**Polar metabolites in human SEM leukemia cells over a 24-hour tetrathiomolybdate time course**

Human SEM B-cell acute lymphoblastic leukemia cells were exposed to 100 µM ammonium tetrathiomolybdate (TTM), a copper chelator, for 2, 6 or 24 hours, or to DMSO vehicle for 2 hours. Their polar metabolites were then measured by HILIC LC-MS. Copper is a cofactor of cytochrome c oxidase (complex IV), so removing it is expected to impair mitochondrial respiration, and with it the metabolism that depends on respiration.

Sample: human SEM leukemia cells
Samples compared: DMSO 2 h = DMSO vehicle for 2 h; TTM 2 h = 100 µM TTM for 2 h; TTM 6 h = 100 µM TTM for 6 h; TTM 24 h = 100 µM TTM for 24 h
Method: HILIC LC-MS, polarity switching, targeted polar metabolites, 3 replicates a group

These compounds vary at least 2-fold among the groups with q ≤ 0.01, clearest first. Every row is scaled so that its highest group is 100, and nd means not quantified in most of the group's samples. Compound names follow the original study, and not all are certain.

| Metabolite | DMSO 2 h | TTM 2 h | TTM 6 h | TTM 24 h |
| --- | --- | --- | --- | --- |
| Glucose 6-phosphate | 5 | 11 | 19 | 100 |
| Phosphoenolpyruvic acid | 32 | 41 | 100 | 19 |
| Aspartic acid | 99 | 100 | 66 | 28 |
| Glutamic acid | 100 | 94 | 83 | 35 |
| 5'-Methylthioadenosine | 100 | 88 | 76 | 25 |
| Lactic acid | 43 | 32 | 52 | 100 |
| Cystathionine | 65 | 72 | 100 | 35 |
| Glycerophosphocholine | 41 | 39 | 88 | 100 |
| Glycerol 3-phosphate | 41 | 52 | 60 | 100 |
| Pantothenic acid | 99 | 100 | 98 | 41 |
| CAR 4:0 | 98 | 100 | 87 | 35 |
| UTP | 94 | 100 | 59 | 29 |
| 3-Phosphoglyceric acid | 38 | 50 | 100 | 32 |
| Phosphoethanolamine | 48 | 54 | 48 | 100 |
| Acetyl-CoA | 94 | 100 | 99 | 39 |
| CTP | 100 | 96 | 59 | 33 |
| Fructose 6-phosphate or Glucose 1-phosphate | 79 | 100 | 46 | 64 |
| DHAP | 50 | 49 | 86 | 100 |
| N-Acetylglutamic acid | 66 | 65 | 46 | 100 |
| ATP | 100 | 98 | 87 | 42 |
| GTP | 89 | 100 | 59 | 39 |
| Glutathione disulfide | 49 | 52 | 100 | 93 |

By 24 hours of TTM, aspartate and the nucleoside triphosphates ATP, UTP, CTP and GTP fall to around a quarter to two-fifths of their peak, while lactate and glucose 6-phosphate peak. This pattern fits impaired respiration, since cells need electron transport to make aspartate, a precursor of nucleotides, and shift toward glycolysis. The vehicle control was sampled only at 2 hours, so the later differences may also partly reflect longer time in culture.